## Lipid profiles of human omental adipocytes and SKOV3ip1 ovarian cancer cells, alone or co-cultured

Ovarian cancer often spreads to the omentum, a fat pad made largely of adipocytes, and the cancer cells are thought to draw on adipocyte lipids for energy. Primary human omental adipocytes and SKOV3ip1 ovarian cancer cells were each grown alone or together in a 3D culture model for 4 hours. Each cell type was then analysed separately by reversed-phase UHPLC-QTOF lipidomics in positive ion mode.

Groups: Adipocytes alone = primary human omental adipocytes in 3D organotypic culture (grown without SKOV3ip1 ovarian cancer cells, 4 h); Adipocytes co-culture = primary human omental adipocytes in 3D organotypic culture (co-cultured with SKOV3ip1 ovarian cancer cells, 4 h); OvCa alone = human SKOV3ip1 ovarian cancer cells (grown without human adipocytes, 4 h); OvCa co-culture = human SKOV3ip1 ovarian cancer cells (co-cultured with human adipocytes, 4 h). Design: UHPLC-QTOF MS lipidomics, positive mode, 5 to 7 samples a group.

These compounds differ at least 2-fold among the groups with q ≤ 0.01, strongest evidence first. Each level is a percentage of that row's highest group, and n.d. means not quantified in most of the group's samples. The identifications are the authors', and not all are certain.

TG 54:4 | Adipocytes alone = 93, Adipocytes co-culture = 100, OvCa alone = <1, OvCa co-culture = <1
TG 52:4 | Adipocytes alone = 94, Adipocytes co-culture = 100, OvCa alone = <1, OvCa co-culture = <1
TG 52:5 | Adipocytes alone = 83, Adipocytes co-culture = 100, OvCa alone = <1, OvCa co-culture = <1
TG 54:5 | Adipocytes alone = 71, Adipocytes co-culture = 100, OvCa alone = <1, OvCa co-culture = <1
TG 54:6 | Adipocytes alone = 69, Adipocytes co-culture = 100, OvCa alone = <1, OvCa co-culture = <1
TG 52:3 | Adipocytes alone = 100, Adipocytes co-culture = 83, OvCa alone = <1, OvCa co-culture = <1
TG 48:3 | Adipocytes alone = 94, Adipocytes co-culture = 100, OvCa alone = <1, OvCa co-culture = <1
TG 50:4 | Adipocytes alone = 97, Adipocytes co-culture = 100, OvCa alone = <1, OvCa co-culture = <1
TG 44:1 | Adipocytes alone = 100, Adipocytes co-culture = 83, OvCa alone = <1, OvCa co-culture = <1
TG 50:3 | Adipocytes alone = 95, Adipocytes co-culture = 100, OvCa alone = <1, OvCa co-culture = <1
TG 46:2 | Adipocytes alone = 100, Adipocytes co-culture = 80, OvCa alone = <1, OvCa co-culture = <1
TG 51:3 | Adipocytes alone = 100, Adipocytes co-culture = 93, OvCa alone = <1, OvCa co-culture = <1
TG 54:3 | Adipocytes alone = 83, Adipocytes co-culture = 100, OvCa alone = <1, OvCa co-culture = <1
TG 46:1 | Adipocytes alone = 100, Adipocytes co-culture = 79, OvCa alone = <1, OvCa co-culture = <1
TG 54:2 | Adipocytes alone = 82, Adipocytes co-culture = 100, OvCa alone = <1, OvCa co-culture = <1
TG 53:4 | Adipocytes alone = 91, Adipocytes co-culture = 100, OvCa alone = <1, OvCa co-culture = <1
TG 50:2 | Adipocytes alone = 100, Adipocytes co-culture = 99, OvCa alone = <1, OvCa co-culture = <1
TG 48:2 | Adipocytes alone = 84, Adipocytes co-culture = 100, OvCa alone = <1, OvCa co-culture = <1
TG 52:1 | Adipocytes alone = 94, Adipocytes co-culture = 100, OvCa alone = <1, OvCa co-culture = <1
TG 49:2 | Adipocytes alone = 98, Adipocytes co-culture = 100, OvCa alone = <1, OvCa co-culture = <1
TG 52:2 | Adipocytes alone = 100, Adipocytes co-culture = 87, OvCa alone = <1, OvCa co-culture = <1
TG 53:2 | Adipocytes alone = 95, Adipocytes co-culture = 100, OvCa alone = <1, OvCa co-culture = <1
TG 51:2 | Adipocytes alone = 81, Adipocytes co-culture = 100, OvCa alone = <1, OvCa co-culture = <1
TG 48:1 | Adipocytes alone = 94, Adipocytes co-culture = 100, OvCa alone = <1, OvCa co-culture = <1
TG 46:0 | Adipocytes alone = 100, Adipocytes co-culture = 77, OvCa alone = <1, OvCa co-culture = <1
TG 51:1 | Adipocytes alone = 94, Adipocytes co-culture = 100, OvCa alone = <1, OvCa co-culture = <1
TG 56:7 | Adipocytes alone = 81, Adipocytes co-culture = 100, OvCa alone = <1, OvCa co-culture = <1
TG 56:5 | Adipocytes alone = 73, Adipocytes co-culture = 100, OvCa alone = <1, OvCa co-culture = <1
TG 49:1 | Adipocytes alone = 93, Adipocytes co-culture = 100, OvCa alone = <1, OvCa co-culture = <1
TG 54:1 | Adipocytes alone = 100, Adipocytes co-culture = 82, OvCa alone = <1, OvCa co-culture = <1
TG 50:0 | Adipocytes alone = 100, Adipocytes co-culture = 77, OvCa alone = <1, OvCa co-culture = <1
TG 58:6 | Adipocytes alone = 99, Adipocytes co-culture = 100, OvCa alone = <1, OvCa co-culture = <1
TG 49:0 | Adipocytes alone = 100, Adipocytes co-culture = 89, OvCa alone = <1, OvCa co-culture = <1
TG 56:4 | Adipocytes alone = 65, Adipocytes co-culture = 100, OvCa alone = <1, OvCa co-culture = <1
TG 50:1 | Adipocytes alone = 100, Adipocytes co-culture = 88, OvCa alone = <1, OvCa co-culture = <1
TG 52:0 | Adipocytes alone = 100, Adipocytes co-culture = 80, OvCa alone = <1, OvCa co-culture = <1
PC P-34:2 | Adipocytes alone = <1, Adipocytes co-culture = <1, OvCa alone = 100, OvCa co-culture = 98
TG 56:6 | Adipocytes alone = 89, Adipocytes co-culture = 100, OvCa alone = <1, OvCa co-culture = <1
TG 58:5 | Adipocytes alone = 75, Adipocytes co-culture = 100, OvCa alone = <1, OvCa co-culture = 1
TG 56:3 | Adipocytes alone = 63, Adipocytes co-culture = 100, OvCa alone = <1, OvCa co-culture = <1
TG 56:1 | Adipocytes alone = 84, Adipocytes co-culture = 100, OvCa alone = <1, OvCa co-culture = <1
TG 48:0 | Adipocytes alone = 100, Adipocytes co-culture = 76, OvCa alone = <1, OvCa co-culture = <1
PC 38:2 | Adipocytes alone = <1, Adipocytes co-culture = <1, OvCa alone = 100, OvCa co-culture = 96
TG 53:3 | Adipocytes alone = 100, Adipocytes co-culture = 100, OvCa alone = <1, OvCa co-culture = <1
TG 56:2 | Adipocytes alone = 82, Adipocytes co-culture = 100, OvCa alone = <1, OvCa co-culture = <1
TG 58:7 | Adipocytes alone = 82, Adipocytes co-culture = 100, OvCa alone = <1, OvCa co-culture = <1
TG 58:4 | Adipocytes alone = 76, Adipocytes co-culture = 100, OvCa alone = <1, OvCa co-culture = 1
TG 58:8 | Adipocytes alone = 98, Adipocytes co-culture = 100, OvCa alone = <1, OvCa co-culture = 2
PE 38:4 | Adipocytes alone = <1, Adipocytes co-culture = <1, OvCa alone = 100, OvCa co-culture = 65
SM 42:1;O2 | Adipocytes alone = <1, Adipocytes co-culture = <1, OvCa alone = 100, OvCa co-culture = 99
TG 58:1 | Adipocytes alone = 81, Adipocytes co-culture = 100, OvCa alone = 1, OvCa co-culture = 1
TG 58:2 | Adipocytes alone = 63, Adipocytes co-culture = 100, OvCa alone = <1, OvCa co-culture = 2
SM 34:1;O2 | Adipocytes alone = <1, Adipocytes co-culture = <1, OvCa alone = 100, OvCa co-culture = 100
PC 36:4 | Adipocytes alone = <1, Adipocytes co-culture = <1, OvCa alone = 90, OvCa co-culture = 100
PC 31:0 | Adipocytes alone = <1, Adipocytes co-culture = <1, OvCa alone = 100, OvCa co-culture = 94
TG 58:3 | Adipocytes alone = 73, Adipocytes co-culture = 100, OvCa alone = 1, OvCa co-culture = 3
TG 60:2 | Adipocytes alone = 62, Adipocytes co-culture = 100, OvCa alone = 1, OvCa co-culture = 1
PC 33:1 | Adipocytes alone = <1, Adipocytes co-culture = <1, OvCa alone = 97, OvCa co-culture = 100
PC 30:1 | Adipocytes alone = <1, Adipocytes co-culture = 1, OvCa alone = 100, OvCa co-culture = 92
SM 18:1;O2/24:1 | Adipocytes alone = <1, Adipocytes co-culture = <1, OvCa alone = 95, OvCa co-culture = 100
SM 33:1;O2 | Adipocytes alone = 2, Adipocytes co-culture = 3, OvCa alone = 100, OvCa co-culture = 93
PC O-16:0/20:3 | Adipocytes alone = 2, Adipocytes co-culture = 1, OvCa alone = 97, OvCa co-culture = 100
PC 35:1 | Adipocytes alone = 2, Adipocytes co-culture = 2, OvCa alone = 86, OvCa co-culture = 100
SM 34:0;O2 | Adipocytes alone = <1, Adipocytes co-culture = 1, OvCa alone = 95, OvCa co-culture = 100
PC 32:3 | Adipocytes alone = 1, Adipocytes co-culture = 2, OvCa alone = 100, OvCa co-culture = 91
SM 18:1;O2/14:0 | Adipocytes alone = 2, Adipocytes co-culture = 2, OvCa alone = 97, OvCa co-culture = 100
PE P-34:1 | Adipocytes alone = 1, Adipocytes co-culture = 2, OvCa alone = 96, OvCa co-culture = 100
TG 60:3 | Adipocytes alone = 72, Adipocytes co-culture = 100, OvCa alone = 2, OvCa co-culture = 4
PC 35:2 | Adipocytes alone = 2, Adipocytes co-culture = 2, OvCa alone = 98, OvCa co-culture = 100
PC 32:1 | Adipocytes alone = <1, Adipocytes co-culture = 1, OvCa alone = 100, OvCa co-culture = 96
SM 18:1;O2/16:1 | Adipocytes alone = 1, Adipocytes co-culture = 2, OvCa alone = 100, OvCa co-culture = 95
PC 33:0 | Adipocytes alone = 2, Adipocytes co-culture = 2, OvCa alone = 100, OvCa co-culture = 91
PC 32:2 | Adipocytes alone = 1, Adipocytes co-culture = 2, OvCa alone = 100, OvCa co-culture = 94
SM 18:2;O2/23:0 | Adipocytes alone = 1, Adipocytes co-culture = 2, OvCa alone = 100, OvCa co-culture = 98
PC 38:6 | Adipocytes alone = 2, Adipocytes co-culture = 1, OvCa alone = 81, OvCa co-culture = 100
PC 30:0 | Adipocytes alone = <1, Adipocytes co-culture = 1, OvCa alone = 100, OvCa co-culture = 98
PC 16:0_16:0 | Adipocytes alone = 1, Adipocytes co-culture = 2, OvCa alone = 100, OvCa co-culture = 92
PS 36:2 | Adipocytes alone = 4, Adipocytes co-culture = 5, OvCa alone = 88, OvCa co-culture = 100
PC 38:5 | Adipocytes alone = 2, Adipocytes co-culture = 1, OvCa alone = 92, OvCa co-culture = 100
PE P-38:5 | Adipocytes alone = 1, Adipocytes co-culture = 2, OvCa alone = 97, OvCa co-culture = 100
PC 34:0 | Adipocytes alone = 2, Adipocytes co-culture = 2, OvCa alone = 100, OvCa co-culture = 94
SM 18:1;O2/16:0 | Adipocytes alone = 1, Adipocytes co-culture = 2, OvCa alone = 100, OvCa co-culture = 99
SM 16:1;O2/20:0 | Adipocytes alone = 2, Adipocytes co-culture = 2, OvCa alone = 92, OvCa co-culture = 100
TG 62:3 | Adipocytes alone = 66, Adipocytes co-culture = 100, OvCa alone = 5, OvCa co-culture = 7
DG 36:3 | Adipocytes alone = 88, Adipocytes co-culture = 100, OvCa alone = 5, OvCa co-culture = 12
SM 41:1;O2 | Adipocytes alone = 4, Adipocytes co-culture = 4, OvCa alone = 100, OvCa co-culture = 92
SM 40:1;O2 | Adipocytes alone = 2, Adipocytes co-culture = 2, OvCa alone = 100, OvCa co-culture = 92
SM 40:2;O2 | Adipocytes alone = 2, Adipocytes co-culture = 3, OvCa alone = 100, OvCa co-culture = 93
PE P-36:1 | Adipocytes alone = 5, Adipocytes co-culture = 4, OvCa alone = 87, OvCa co-culture = 100
Nicotinamide | Adipocytes alone = 5, Adipocytes co-culture = 3, OvCa alone = 58, OvCa co-culture = 100
PC 38:4 | Adipocytes alone = 3, Adipocytes co-culture = 4, OvCa alone = 87, OvCa co-culture = 100
PC 33:2 | Adipocytes alone = 5, Adipocytes co-culture = 5, OvCa alone = 92, OvCa co-culture = 100
PC 36:2 | Adipocytes alone = 3, Adipocytes co-culture = 4, OvCa alone = 98, OvCa co-culture = 100
PC 35:3 | Adipocytes alone = 5, Adipocytes co-culture = 6, OvCa alone = 72, OvCa co-culture = 100
Cer 42:1;O2 | Adipocytes alone = 13, Adipocytes co-culture = 13, OvCa alone = 100, OvCa co-culture = 97
PC 34:3 | Adipocytes alone = 5, Adipocytes co-culture = 5, OvCa alone = 90, OvCa co-culture = 100
SM 38:1;O2 | Adipocytes alone = 3, Adipocytes co-culture = 5, OvCa alone = 100, OvCa co-culture = 96
PC 36:1 | Adipocytes alone = 5, Adipocytes co-culture = 5, OvCa alone = 88, OvCa co-culture = 100
PC 36:3 | Adipocytes alone = 5, Adipocytes co-culture = 4, OvCa alone = 41, OvCa co-culture = 100
DG 38:4 | Adipocytes alone = 15, Adipocytes co-culture = 15, OvCa alone = 78, OvCa co-culture = 100
Cer 40:1;O2 | Adipocytes alone = 33, Adipocytes co-culture = 32, OvCa alone = 82, OvCa co-culture = 100
PC 34:2 | Adipocytes alone = 12, Adipocytes co-culture = 14, OvCa alone = 65, OvCa co-culture = 100
PE 18:0_18:1 | Adipocytes alone = 26, Adipocytes co-culture = 18, OvCa alone = 96, OvCa co-culture = 100

Triacylglycerols with a wide range of chain lengths and unsaturation reach their highest levels in the adipocytes and are barely detected in the cancer cells. This fits the large lipid droplets that store fat in adipocytes. Sphingomyelins and PC 38:6 show the opposite pattern, peaking in the SKOV3ip1 cells, and in each cell type co-culture changes these levels only modestly.